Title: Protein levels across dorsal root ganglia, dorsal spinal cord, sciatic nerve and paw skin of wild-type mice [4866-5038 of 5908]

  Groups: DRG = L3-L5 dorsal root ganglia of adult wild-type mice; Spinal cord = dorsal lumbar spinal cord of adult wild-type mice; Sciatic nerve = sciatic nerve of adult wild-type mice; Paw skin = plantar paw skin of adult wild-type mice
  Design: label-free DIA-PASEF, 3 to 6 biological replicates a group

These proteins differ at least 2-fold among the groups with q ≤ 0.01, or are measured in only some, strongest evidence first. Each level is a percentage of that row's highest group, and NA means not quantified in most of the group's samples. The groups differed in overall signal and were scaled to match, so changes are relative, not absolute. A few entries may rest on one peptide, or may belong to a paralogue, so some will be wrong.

{"Gene name": "Ldlr", "Description": "Low-density lipoprotein receptor", "DRG": 100, "Spinal cord": 63, "Sciatic nerve": 47, "Paw skin": 70}
{"Gene name": "Stmn2", "Description": "Stathmin-2", "DRG": 100, "Spinal cord": 38, "Sciatic nerve": 68, "Paw skin": "NA"}
{"Gene name": "Reep1", "Description": "Receptor expression-enhancing protein 1", "DRG": 100, "Spinal cord": 84, "Sciatic nerve": 48, "Paw skin": "NA"}
{"Gene name": "Bckdk", "Description": "Branched-chain alpha-ketoacid dehydrogenase kinase", "DRG": 67, "Spinal cord": 100, "Sciatic nerve": 79, "Paw skin": 42}
{"Gene name": "Zbtb8os", "Description": "Protein archease", "DRG": 40, "Spinal cord": 74, "Sciatic nerve": 100, "Paw skin": 95}
{"Gene name": "Nudt8", "Description": "Mitochondrial coenzyme A diphosphatase NUDT8", "DRG": "NA", "Spinal cord": 100, "Sciatic nerve": 26, "Paw skin": 33}
{"Gene name": "Stx17", "Description": "Syntaxin-17", "DRG": 46, "Spinal cord": 43, "Sciatic nerve": 50, "Paw skin": 100}
{"Gene name": "Rexo4", "Description": "RNA exonuclease 4", "DRG": 28, "Spinal cord": "NA", "Sciatic nerve": "NA", "Paw skin": 100}
{"Gene name": "Ppp2r5a", "Description": "Serine/threonine-protein phosphatase 2A 56 kDa regulatory subunit alpha isoform", "DRG": 49, "Spinal cord": 57, "Sciatic nerve": 58, "Paw skin": 100}
{"Gene name": "Arpc5", "Description": "Actin-related protein 2/3 complex subunit 5", "DRG": 69, "Spinal cord": 47, "Sciatic nerve": 100, "Paw skin": 61}
{"Gene name": "Grik1", "Description": "Glutamate receptor ionotropic, kainate 1", "DRG": 100, "Spinal cord": 21, "Sciatic nerve": 60, "Paw skin": "NA"}
{"Gene name": "Thsd4", "Description": "Thrombospondin type-1 domain-containing protein 4", "DRG": 40, "Spinal cord": "NA", "Sciatic nerve": 100, "Paw skin": "NA"}
{"Gene name": "Inf2", "Description": "Inverted formin-2", "DRG": 100, "Spinal cord": 90, "Sciatic nerve": 92, "Paw skin": 48}
{"Gene name": "Nup35", "Description": "Nucleoporin NUP35", "DRG": 52, "Spinal cord": 52, "Sciatic nerve": 49, "Paw skin": 100}
{"Gene name": "Atp11a", "Description": "Phospholipid-transporting ATPase IH", "DRG": 100, "Spinal cord": 87, "Sciatic nerve": 46, "Paw skin": 50}
{"Gene name": "Ctdspl2", "Description": "CTD small phosphatase-like protein 2", "DRG": 36, "Spinal cord": "NA", "Sciatic nerve": "NA", "Paw skin": 100}
{"Gene name": "Cnot7", "Description": "CCR4-NOT transcription complex subunit 7", "DRG": 72, "Spinal cord": 46, "Sciatic nerve": 48, "Paw skin": 100}
{"Gene name": "Erlin1/Erlin2", "Description": "Erlin-1", "DRG": 96, "Spinal cord": 45, "Sciatic nerve": 68, "Paw skin": 100}
{"Gene name": "Sra1", "Description": "Steroid receptor RNA activator 1", "DRG": "NA", "Spinal cord": 34, "Sciatic nerve": 100, "Paw skin": "NA"}
{"Gene name": "Slain2", "Description": "SLAIN motif-containing protein 2", "DRG": 39, "Spinal cord": "NA", "Sciatic nerve": 45, "Paw skin": 100}
{"Gene name": "Tlcd3b", "Description": "Ceramide synthase", "DRG": 100, "Spinal cord": 43, "Sciatic nerve": 47, "Paw skin": "NA"}
{"Gene name": "Gpi", "Description": "Glucose-6-phosphate isomerase", "DRG": 48, "Spinal cord": 100, "Sciatic nerve": 62, "Paw skin": 76}
{"Gene name": "Bcap29", "Description": "B-cell receptor-associated protein 29", "DRG": 81, "Spinal cord": 100, "Sciatic nerve": 61, "Paw skin": 41}
{"Gene name": "Cd44", "Description": "CD44 antigen", "DRG": 69, "Spinal cord": 49, "Sciatic nerve": 91, "Paw skin": 100}
{"Gene name": "Rgl2", "Description": "Ral guanine nucleotide dissociation stimulator-like 2", "DRG": 38, "Spinal cord": "NA", "Sciatic nerve": 100, "Paw skin": "NA"}
{"Gene name": "Psmb10", "Description": "Proteasome subunit beta type-10", "DRG": 100, "Spinal cord": "NA", "Sciatic nerve": 90, "Paw skin": 41}
{"Gene name": "Mrps11", "Description": "Small ribosomal subunit protein uS11m", "DRG": 79, "Spinal cord": 100, "Sciatic nerve": 44, "Paw skin": 57}
{"Gene name": "Paqr8", "Description": "Membrane progestin receptor beta", "DRG": 40, "Spinal cord": 100, "Sciatic nerve": "NA", "Paw skin": "NA"}
{"Gene name": "Slc6a8", "Description": "Sodium- and chloride-dependent creatine transporter 1", "DRG": 32, "Spinal cord": 100, "Sciatic nerve": "NA", "Paw skin": "NA"}
{"Gene name": "Vav2", "Description": "Guanine nucleotide exchange factor VAV2", "DRG": 68, "Spinal cord": 39, "Sciatic nerve": 100, "Paw skin": "NA"}
{"Gene name": "Arhgap45", "Description": "Rho GTPase-activating protein 45", "DRG": 23, "Spinal cord": "NA", "Sciatic nerve": 81, "Paw skin": 100}
{"Gene name": "Zmpste24", "Description": "CAAX prenyl protease 1 homolog", "DRG": 100, "Spinal cord": 50, "Sciatic nerve": 63, "Paw skin": 97}
{"Gene name": "Tor1b", "Description": "Torsin-1B", "DRG": 100, "Spinal cord": 45, "Sciatic nerve": 60, "Paw skin": 88}
{"Gene name": "Ubl4a", "Description": "Ubiquitin-like protein 4A", "DRG": 84, "Spinal cord": 76, "Sciatic nerve": 100, "Paw skin": 43}
{"Gene name": "P2ry12", "Description": "P2Y purinoceptor 12", "DRG": 59, "Spinal cord": 100, "Sciatic nerve": 47, "Paw skin": "NA"}
{"Gene name": "Rbms2", "Description": "RNA-binding motif, single-stranded-interacting protein 2", "DRG": 43, "Spinal cord": "NA", "Sciatic nerve": 89, "Paw skin": 100}
{"Gene name": "Nbn", "Description": "Nibrin", "DRG": 100, "Spinal cord": "NA", "Sciatic nerve": "NA", "Paw skin": 32}
{"Gene name": "Kctd9", "Description": "BTB/POZ domain-containing protein KCTD9", "DRG": 100, "Spinal cord": 42, "Sciatic nerve": "NA", "Paw skin": "NA"}
{"Gene name": "Rrp8", "Description": "Ribosomal RNA-processing protein 8", "DRG": 32, "Spinal cord": "NA", "Sciatic nerve": 39, "Paw skin": 100}
{"Gene name": "Apoe", "Description": "Apolipoprotein E", "DRG": 100, "Spinal cord": 84, "Sciatic nerve": 53, "Paw skin": 46}
{"Gene name": "Daglb", "Description": "Diacylglycerol lipase-beta", "DRG": 39, "Spinal cord": 76, "Sciatic nerve": 100, "Paw skin": 44}
{"Gene name": "Rab27a", "Description": "Ras-related protein Rab-27A", "DRG": 46, "Spinal cord": 100, "Sciatic nerve": 47, "Paw skin": 83}
{"Gene name": "Ppwd1", "Description": "Peptidylprolyl isomerase domain and WD repeat-containing protein 1", "DRG": 53, "Spinal cord": 38, "Sciatic nerve": 38, "Paw skin": 100}
{"Gene name": "Ppp1cc", "Description": "Serine/threonine-protein phosphatase PP1-gamma catalytic subunit", "DRG": 54, "Spinal cord": 100, "Sciatic nerve": 67, "Paw skin": 50}
{"Gene name": "Tbc1d22a", "Description": "TBC1 domain family member 22A", "DRG": 85, "Spinal cord": 49, "Sciatic nerve": 100, "Paw skin": 87}
{"Gene name": "Imp3", "Description": "U3 small nucleolar ribonucleoprotein protein IMP3", "DRG": 37, "Spinal cord": "NA", "Sciatic nerve": "NA", "Paw skin": 100}
{"Gene name": "Dock4", "Description": "Dedicator of cytokinesis protein 4", "DRG": 50, "Spinal cord": 100, "Sciatic nerve": "NA", "Paw skin": "NA"}
{"Gene name": "Xrcc4", "Description": "DNA repair protein XRCC4", "DRG": 61, "Spinal cord": 47, "Sciatic nerve": 100, "Paw skin": 45}
{"Gene name": "Rpl19", "Description": "Large ribosomal subunit protein eL19", "DRG": 46, "Spinal cord": 34, "Sciatic nerve": 28, "Paw skin": 100}
{"Gene name": "Plxdc1", "Description": "Plexin domain-containing protein 1", "DRG": 33, "Spinal cord": 52, "Sciatic nerve": 100, "Paw skin": 40}
{"Gene name": "Pole3", "Description": "DNA polymerase epsilon subunit 3", "DRG": 37, "Spinal cord": "NA", "Sciatic nerve": 43, "Paw skin": 100}
{"Gene name": "Smurf1", "Description": "E3 ubiquitin-protein ligase SMURF1", "DRG": "NA", "Spinal cord": 42, "Sciatic nerve": 100, "Paw skin": "NA"}
{"Gene name": "Akr1c13", "Description": "Aldo-keto reductase family 1 member C13", "DRG": 42, "Spinal cord": 38, "Sciatic nerve": "NA", "Paw skin": 100}
{"Gene name": "Tmlhe", "Description": "Trimethyllysine dioxygenase, mitochondrial", "DRG": 48, "Spinal cord": 57, "Sciatic nerve": 100, "Paw skin": 83}
{"Gene name": "Rfesd", "Description": "Rieske domain-containing protein", "DRG": 32, "Spinal cord": 48, "Sciatic nerve": 100, "Paw skin": 37}
{"Gene name": "Cs", "Description": "Citrate synthase, mitochondrial", "DRG": 56, "Spinal cord": 100, "Sciatic nerve": 48, "Paw skin": 83}
{"Gene name": "Maip1", "Description": "m-AAA protease-interacting protein 1, mitochondrial", "DRG": 47, "Spinal cord": 100, "Sciatic nerve": 67, "Paw skin": 73}
{"Gene name": "Dnajc8", "Description": "DnaJ homolog subfamily C member 8", "DRG": 65, "Spinal cord": 47, "Sciatic nerve": 69, "Paw skin": 100}
{"Gene name": "Slc25a4/Slc25a5", "Description": "ADP/ATP translocase 1", "DRG": 42, "Spinal cord": 100, "Sciatic nerve": 68, "Paw skin": 57}
{"Gene name": "Ctdp1", "Description": "RNA polymerase II subunit A C-terminal domain phosphatase", "DRG": 67, "Spinal cord": 42, "Sciatic nerve": 39, "Paw skin": 100}
{"Gene name": "Trmt1", "Description": "tRNA (guanine(26)-N(2))-dimethyltransferase", "DRG": 77, "Spinal cord": 45, "Sciatic nerve": "NA", "Paw skin": 100}
{"Gene name": "Ppp2r2c", "Description": "Serine/threonine-protein phosphatase 2A 55 kDa regulatory subunit B gamma isoform", "DRG": 36, "Spinal cord": 100, "Sciatic nerve": "NA", "Paw skin": "NA"}
{"Gene name": "Prodh", "Description": "Proline dehydrogenase 1, mitochondrial", "DRG": 46, "Spinal cord": 100, "Sciatic nerve": 56, "Paw skin": 49}
{"Gene name": "Synpo", "Description": "Synaptopodin", "DRG": 44, "Spinal cord": 40, "Sciatic nerve": 100, "Paw skin": 60}
{"Gene name": "Wiz", "Description": "Protein Wiz", "DRG": 26, "Spinal cord": "NA", "Sciatic nerve": "NA", "Paw skin": 100}
{"Gene name": "Rassf5", "Description": "Ras association domain-containing protein 5", "DRG": 100, "Spinal cord": 37, "Sciatic nerve": "NA", "Paw skin": 44}
{"Gene name": "Dhh", "Description": "Desert hedgehog protein", "DRG": 36, "Spinal cord": "NA", "Sciatic nerve": 100, "Paw skin": "NA"}
{"Gene name": "Mrpl17", "Description": "Large ribosomal subunit protein bL17m", "DRG": 100, "Spinal cord": 90, "Sciatic nerve": "NA", "Paw skin": 41}
{"Gene name": "Fhod1", "Description": "FH1/FH2 domain-containing protein 1", "DRG": 41, "Spinal cord": "NA", "Sciatic nerve": 100, "Paw skin": 42}
{"Gene name": "Riox2", "Description": "Ribosomal oxygenase 2", "DRG": 25, "Spinal cord": "NA", "Sciatic nerve": "NA", "Paw skin": 100}
{"Gene name": "Wdr33", "Description": "pre-mRNA 3' end processing protein WDR33", "DRG": 100, "Spinal cord": 35, "Sciatic nerve": "NA", "Paw skin": 82}
{"Gene name": "Hdac4", "Description": "Histone deacetylase 4", "DRG": 93, "Spinal cord": 100, "Sciatic nerve": 80, "Paw skin": 42}
{"Gene name": "Bfar", "Description": "Bifunctional apoptosis regulator", "DRG": 100, "Spinal cord": 44, "Sciatic nerve": "NA", "Paw skin": "NA"}
{"Gene name": "Gar1", "Description": "H/ACA ribonucleoprotein complex subunit 1", "DRG": 100, "Spinal cord": 45, "Sciatic nerve": 42, "Paw skin": 91}
{"Gene name": "Urb1", "Description": "Nucleolar pre-ribosomal-associated protein 1", "DRG": 31, "Spinal cord": "NA", "Sciatic nerve": "NA", "Paw skin": 100}
{"Gene name": "Pdpn", "Description": "Podoplanin", "DRG": 91, "Spinal cord": 37, "Sciatic nerve": 100, "Paw skin": "NA"}
{"Gene name": "Trim67", "Description": "Tripartite motif-containing protein 67", "DRG": 100, "Spinal cord": 46, "Sciatic nerve": 37, "Paw skin": "NA"}
{"Gene name": "Slc9a8", "Description": "Sodium/hydrogen exchanger 8", "DRG": 100, "Spinal cord": 37, "Sciatic nerve": "NA", "Paw skin": "NA"}
{"Gene name": "Kat7", "Description": "Histone acetyltransferase KAT7", "DRG": 46, "Spinal cord": 47, "Sciatic nerve": 100, "Paw skin": 96}
{"Gene name": "Cdc27", "Description": "Cell division cycle protein 27 homolog", "DRG": 100, "Spinal cord": 43, "Sciatic nerve": "NA", "Paw skin": 77}
{"Gene name": "Nek3", "Description": "Serine/threonine-protein kinase Nek3", "DRG": 37, "Spinal cord": 82, "Sciatic nerve": 100, "Paw skin": "NA"}
{"Gene name": "Spg21", "Description": "Maspardin", "DRG": 74, "Spinal cord": 52, "Sciatic nerve": 41, "Paw skin": 100}
{"Gene name": "Ebp", "Description": "3-beta-hydroxysteroid-Delta(8),Delta(7)-isomerase", "DRG": 84, "Spinal cord": 42, "Sciatic nerve": 45, "Paw skin": 100}
{"Gene name": "Rbfox3", "Description": "RNA binding protein fox-1 homolog 3", "DRG": 100, "Spinal cord": 50, "Sciatic nerve": "NA", "Paw skin": "NA"}
{"Gene name": "Mest", "Description": "Mesoderm-specific transcript protein", "DRG": 100, "Spinal cord": 39, "Sciatic nerve": "NA", "Paw skin": "NA"}
{"Gene name": "Znf326", "Description": "DBIRD complex subunit ZNF326", "DRG": 100, "Spinal cord": 70, "Sciatic nerve": 48, "Paw skin": 94}
{"Gene name": "Riox1", "Description": "Ribosomal oxygenase 1", "DRG": 36, "Spinal cord": 33, "Sciatic nerve": "NA", "Paw skin": 100}
{"Gene name": "Mob2", "Description": "MOB kinase activator 2", "DRG": 46, "Spinal cord": 67, "Sciatic nerve": 100, "Paw skin": 67}
{"Gene name": "Gmpr2", "Description": "GMP reductase 2", "DRG": 100, "Spinal cord": 84, "Sciatic nerve": 92, "Paw skin": 46}
{"Gene name": "Dennd11", "Description": "DENN domain-containing protein 11", "DRG": 39, "Spinal cord": 100, "Sciatic nerve": 35, "Paw skin": "NA"}
{"Gene name": "Pan2", "Description": "PAN2-PAN3 deadenylation complex catalytic subunit Pan2", "DRG": 29, "Spinal cord": "NA", "Sciatic nerve": "NA", "Paw skin": 100}
{"Gene name": "Def6", "Description": "Differentially expressed in FDCP 6", "DRG": 100, "Spinal cord": "NA", "Sciatic nerve": 42, "Paw skin": 96}
{"Gene name": "Crp", "Description": "C-reactive protein", "DRG": 23, "Spinal cord": "NA", "Sciatic nerve": "NA", "Paw skin": 100}
{"Gene name": "Stac2", "Description": "SH3 and cysteine-rich domain-containing protein 2", "DRG": 44, "Spinal cord": 100, "Sciatic nerve": "NA", "Paw skin": "NA"}
{"Gene name": "Tma7", "Description": "Translation machinery-associated protein 7", "DRG": 35, "Spinal cord": 76, "Sciatic nerve": 100, "Paw skin": "NA"}
{"Gene name": "Cxadr", "Description": "Coxsackievirus and adenovirus receptor homolog", "DRG": 49, "Spinal cord": "NA", "Sciatic nerve": 100, "Paw skin": 91}
{"Gene name": "Tmbim1", "Description": "Protein lifeguard 3", "DRG": "NA", "Spinal cord": 30, "Sciatic nerve": 100, "Paw skin": 50}
{"Gene name": "Clec10a", "Description": "C-type lectin domain family 10 member A", "DRG": 37, "Spinal cord": "NA", "Sciatic nerve": 94, "Paw skin": 100}
{"Gene name": "Bnip3", "Description": "BCL2/adenovirus E1B 19 kDa protein-interacting protein 3", "DRG": 100, "Spinal cord": 93, "Sciatic nerve": 39, "Paw skin": "NA"}
{"Gene name": "Urm1", "Description": "Ubiquitin-related modifier 1", "DRG": 34, "Spinal cord": 100, "Sciatic nerve": "NA", "Paw skin": "NA"}
{"Gene name": "Blvrb", "Description": "Flavin reductase (NADPH)", "DRG": 46, "Spinal cord": 52, "Sciatic nerve": 100, "Paw skin": 58}
{"Gene name": "Prkab1", "Description": "5'-AMP-activated protein kinase subunit beta-1", "DRG": 100, "Spinal cord": 39, "Sciatic nerve": "NA", "Paw skin": 50}
{"Gene name": "Znf622", "Description": "Cytoplasmic 60S subunit biogenesis factor ZNF622", "DRG": 77, "Spinal cord": 42, "Sciatic nerve": "NA", "Paw skin": 100}
{"Gene name": "Ppp2cb", "Description": "Serine/threonine-protein phosphatase 2A catalytic subunit beta isoform", "DRG": 68, "Spinal cord": 100, "Sciatic nerve": 42, "Paw skin": "NA"}
{"Gene name": "Cdc123", "Description": "Translation initiation factor eIF2 assembly protein", "DRG": 43, "Spinal cord": 43, "Sciatic nerve": 49, "Paw skin": 100}
{"Gene name": "Fhl3", "Description": "Four and a half LIM domains protein 3", "DRG": 28, "Spinal cord": "NA", "Sciatic nerve": 100, "Paw skin": 91}
{"Gene name": "Cnot9", "Description": "CCR4-NOT transcription complex subunit 9", "DRG": 77, "Spinal cord": 40, "Sciatic nerve": 46, "Paw skin": 100}
{"Gene name": "Septin11/Septin6/Septin8", "Description": "Septin-11", "DRG": 58, "Spinal cord": 100, "Sciatic nerve": 91, "Paw skin": 39}
{"Gene name": "Gsta3/Gsta4", "Description": "Glutathione S-transferase A3", "DRG": "NA", "Spinal cord": "NA", "Sciatic nerve": 100, "Paw skin": 33}
{"Gene name": "Stx6", "Description": "Syntaxin-6", "DRG": 49, "Spinal cord": 78, "Sciatic nerve": 49, "Paw skin": 100}
{"Gene name": "Slc4a1", "Description": "Band 3 anion transport protein", "DRG": 67, "Spinal cord": 26, "Sciatic nerve": 100, "Paw skin": 36}
{"Gene name": "Derl1", "Description": "Derlin-1", "DRG": 100, "Spinal cord": 41, "Sciatic nerve": 54, "Paw skin": 99}
{"Gene name": "Trappc12", "Description": "Trafficking protein particle complex subunit 12", "DRG": 80, "Spinal cord": 93, "Sciatic nerve": 100, "Paw skin": 47}
{"Gene name": "Chac2", "Description": "Putative glutathione-specific gamma-glutamylcyclotransferase 2", "DRG": 48, "Spinal cord": 100, "Sciatic nerve": 99, "Paw skin": 34}
{"Gene name": "Ptp4a1/Ptp4a2", "Description": "Protein tyrosine phosphatase type IVA 1", "DRG": 58, "Spinal cord": 100, "Sciatic nerve": 48, "Paw skin": "NA"}
{"Gene name": "Ltf", "Description": "Lactotransferrin", "DRG": 13, "Spinal cord": "NA", "Sciatic nerve": 29, "Paw skin": 100}
{"Gene name": "Ptpn2", "Description": "Tyrosine-protein phosphatase non-receptor type 2", "DRG": 52, "Spinal cord": 36, "Sciatic nerve": "NA", "Paw skin": 100}
{"Gene name": "Sfrp1", "Description": "Secreted frizzled-related protein 1", "DRG": 82, "Spinal cord": "NA", "Sciatic nerve": 35, "Paw skin": 100}
{"Gene name": "Slc6a13", "Description": "Sodium- and chloride-dependent GABA transporter 2", "DRG": 62, "Spinal cord": 35, "Sciatic nerve": 100, "Paw skin": "NA"}
{"Gene name": "Fv4", "Description": "Retrovirus-related Env polyprotein from Fv-4 locus", "DRG": 37, "Spinal cord": 43, "Sciatic nerve": "NA", "Paw skin": 100}
{"Gene name": "Ntng1", "Description": "Netrin-G1", "DRG": 27, "Spinal cord": 81, "Sciatic nerve": 100, "Paw skin": "NA"}
{"Gene name": "Cfdp1", "Description": "Craniofacial development protein 1", "DRG": 45, "Spinal cord": 65, "Sciatic nerve": 70, "Paw skin": 100}
{"Gene name": "Aqp1", "Description": "Aquaporin-1", "DRG": 68, "Spinal cord": 49, "Sciatic nerve": 100, "Paw skin": 70}
{"Gene name": "Rab39a", "Description": "Ras-related protein Rab-39A", "DRG": 100, "Spinal cord": "NA", "Sciatic nerve": 39, "Paw skin": "NA"}
{"Gene name": "Fgf1", "Description": "Fibroblast growth factor 1", "DRG": 64, "Spinal cord": 42, "Sciatic nerve": 100, "Paw skin": "NA"}
{"Gene name": "Prdx1", "Description": "Peroxiredoxin-1", "DRG": 49, "Spinal cord": 74, "Sciatic nerve": 97, "Paw skin": 100}
{"Gene name": "Scara3", "Description": "Scavenger receptor class A member 3", "DRG": 47, "Spinal cord": "NA", "Sciatic nerve": 38, "Paw skin": 100}
{"Gene name": "Yif1a", "Description": "Protein YIF1A", "DRG": 66, "Spinal cord": 38, "Sciatic nerve": "NA", "Paw skin": 100}
{"Gene name": "Mpv17", "Description": "Mitochondrial inner membrane protein Mpv17", "DRG": 42, "Spinal cord": 100, "Sciatic nerve": "NA", "Paw skin": "NA"}
{"Gene name": "Strbp", "Description": "Spermatid perinuclear RNA-binding protein", "DRG": 100, "Spinal cord": 80, "Sciatic nerve": "NA", "Paw skin": 47}
{"Gene name": "Amigo1", "Description": "Amphoterin-induced protein 1", "DRG": 100, "Spinal cord": 47, "Sciatic nerve": "NA", "Paw skin": "NA"}
{"Gene name": "Ankrd27", "Description": "Ankyrin repeat domain-containing protein 27", "DRG": 37, "Spinal cord": 64, "Sciatic nerve": 100, "Paw skin": "NA"}
{"Gene name": "Foxp1", "Description": "Forkhead box protein P1", "DRG": 35, "Spinal cord": "NA", "Sciatic nerve": 53, "Paw skin": 100}
{"Gene name": "Uqcr11", "Description": "Cytochrome b-c1 complex subunit 10", "DRG": 41, "Spinal cord": 100, "Sciatic nerve": 33, "Paw skin": "NA"}
{"Gene name": "Nacc1", "Description": "Nucleus accumbens-associated protein 1", "DRG": 49, "Spinal cord": 37, "Sciatic nerve": "NA", "Paw skin": 100}
{"Gene name": "Fbp2", "Description": "Fructose-1,6-bisphosphatase isozyme 2", "DRG": 27, "Spinal cord": "NA", "Sciatic nerve": 100, "Paw skin": 23}
{"Gene name": "Iba57", "Description": "Iron-sulfur cluster assembly factor IBA57, mitochondrial", "DRG": 47, "Spinal cord": 100, "Sciatic nerve": "NA", "Paw skin": "NA"}
{"Gene name": "Apbb2", "Description": "Amyloid beta precursor protein binding family B member 2", "DRG": 37, "Spinal cord": 100, "Sciatic nerve": 72, "Paw skin": "NA"}
{"Gene name": "Slc38a9", "Description": "Neutral amino acid transporter 9", "DRG": 100, "Spinal cord": 36, "Sciatic nerve": "NA", "Paw skin": "NA"}
{"Gene name": "Creld2", "Description": "Protein disulfide isomerase Creld2", "DRG": 56, "Spinal cord": 49, "Sciatic nerve": 100, "Paw skin": 77}
{"Gene name": "Rbks", "Description": "Ribokinase", "DRG": 31, "Spinal cord": 45, "Sciatic nerve": 79, "Paw skin": 100}
{"Gene name": "Pnpla6", "Description": "Patatin-like phospholipase domain-containing protein 6", "DRG": 100, "Spinal cord": 96, "Sciatic nerve": 47, "Paw skin": 51}
{"Gene name": "Dnajb6", "Description": "DnaJ homolog subfamily B member 6", "DRG": 51, "Spinal cord": 100, "Sciatic nerve": 44, "Paw skin": 73}
{"Gene name": "Hdac3", "Description": "Histone deacetylase 3", "DRG": 67, "Spinal cord": 41, "Sciatic nerve": 100, "Paw skin": 60}
{"Gene name": "Lonp2", "Description": "Lon protease homolog 2, peroxisomal", "DRG": 100, "Spinal cord": 44, "Sciatic nerve": 59, "Paw skin": 71}
{"Gene name": "Gldn", "Description": "Gliomedin", "DRG": 40, "Spinal cord": "NA", "Sciatic nerve": 100, "Paw skin": "NA"}
{"Gene name": "Abhd17b", "Description": "Alpha/beta hydrolase domain-containing protein 17B", "DRG": 48, "Spinal cord": 100, "Sciatic nerve": "NA", "Paw skin": 45}
{"Gene name": "Arxes1/Arxes2", "Description": "Adipocyte-related X-chromosome expressed sequence 1", "DRG": 76, "Spinal cord": 100, "Sciatic nerve": 40, "Paw skin": "NA"}
{"Gene name": "Dusp22", "Description": "Dual specificity protein phosphatase 22", "DRG": 36, "Spinal cord": 33, "Sciatic nerve": 42, "Paw skin": 100}
{"Gene name": "Kras", "Description": "GTPase KRas", "DRG": 35, "Spinal cord": 66, "Sciatic nerve": 100, "Paw skin": "NA"}
{"Gene name": "Lcn2", "Description": "Neutrophil gelatinase-associated lipocalin", "DRG": 14, "Spinal cord": "NA", "Sciatic nerve": 13, "Paw skin": 100}
{"Gene name": "Hccs", "Description": "Holocytochrome c-type synthase", "DRG": 77, "Spinal cord": 100, "Sciatic nerve": 52, "Paw skin": 45}
{"Gene name": "Wdr20", "Description": "WD repeat-containing protein 20", "DRG": 43, "Spinal cord": 100, "Sciatic nerve": "NA", "Paw skin": "NA"}
{"Gene name": "Eif4e2", "Description": "Eukaryotic translation initiation factor 4E type 2", "DRG": 96, "Spinal cord": 100, "Sciatic nerve": "NA", "Paw skin": 42}
{"Gene name": "Syngap1", "Description": "Ras/Rap GTPase-activating protein SynGAP", "DRG": 41, "Spinal cord": 100, "Sciatic nerve": "NA", "Paw skin": "NA"}
{"Gene name": "Pex13", "Description": "Peroxisomal membrane protein PEX13", "DRG": 40, "Spinal cord": 100, "Sciatic nerve": "NA", "Paw skin": 58}
{"Gene name": "Cdv3", "Description": "Protein CDV3", "DRG": 45, "Spinal cord": 55, "Sciatic nerve": 100, "Paw skin": 42}
{"Gene name": "Carhsp1", "Description": "Calcium-regulated heat stable protein 1", "DRG": 66, "Spinal cord": 100, "Sciatic nerve": 67, "Paw skin": 44}
{"Gene name": "Trak1", "Description": "Trafficking kinesin-binding protein 1", "DRG": 41, "Spinal cord": 100, "Sciatic nerve": 88, "Paw skin": "NA"}
{"Gene name": "Tlcd4", "Description": "TLC domain-containing protein 4", "DRG": 100, "Spinal cord": 42, "Sciatic nerve": "NA", "Paw skin": "NA"}
{"Gene name": "Ddx27", "Description": "Probable ATP-dependent RNA helicase DDX27", "DRG": 41, "Spinal cord": "NA", "Sciatic nerve": "NA", "Paw skin": 100}
{"Gene name": "Dnttip1", "Description": "Deoxynucleotidyltransferase terminal-interacting protein 1", "DRG": 29, "Spinal cord": "NA", "Sciatic nerve": "NA", "Paw skin": 100}
{"Gene name": "Dusp23", "Description": "Dual specificity protein phosphatase 23", "DRG": "NA", "Spinal cord": 34, "Sciatic nerve": 100, "Paw skin": "NA"}
{"Gene name": "Tp53rk", "Description": "", "DRG": 42, "Spinal cord": 59, "Sciatic nerve": 58, "Paw skin": 100}
{"Gene name": "Thoc5", "Description": "THO complex subunit 5 homolog", "DRG": 54, "Spinal cord": 46, "Sciatic nerve": 50, "Paw skin": 100}
{"Gene name": "Zmym3", "Description": "Zinc finger MYM-type protein 3", "DRG": 36, "Spinal cord": 51, "Sciatic nerve": 100, "Paw skin": "NA"}
{"Gene name": "Taldo1", "Description": "Transaldolase", "DRG": 87, "Spinal cord": 70, "Sciatic nerve": 100, "Paw skin": 48}
{"Gene name": "Asah1", "Description": "Acid ceramidase", "DRG": 100, "Spinal cord": 64, "Sciatic nerve": 84, "Paw skin": 50}
{"Gene name": "Pdgfra", "Description": "Platelet-derived growth factor receptor alpha", "DRG": 40, "Spinal cord": "NA", "Sciatic nerve": 100, "Paw skin": 83}
{"Gene name": "Mcpt4", "Description": "Mast cell protease 4", "DRG": 40, "Spinal cord": "NA", "Sciatic nerve": 41, "Paw skin": 100}
{"Gene name": "Rbbp6", "Description": "E3 ubiquitin-protein ligase RBBP6", "DRG": 42, "Spinal cord": 35, "Sciatic nerve": "NA", "Paw skin": 100}
{"Gene name": "Patl1", "Description": "Protein PAT1 homolog 1", "DRG": 96, "Spinal cord": 70, "Sciatic nerve": 49, "Paw skin": 100}
{"Gene name": "Ankrd46", "Description": "Ankyrin repeat domain-containing protein 46", "DRG": 100, "Spinal cord": 63, "Sciatic nerve": 47, "Paw skin": "NA"}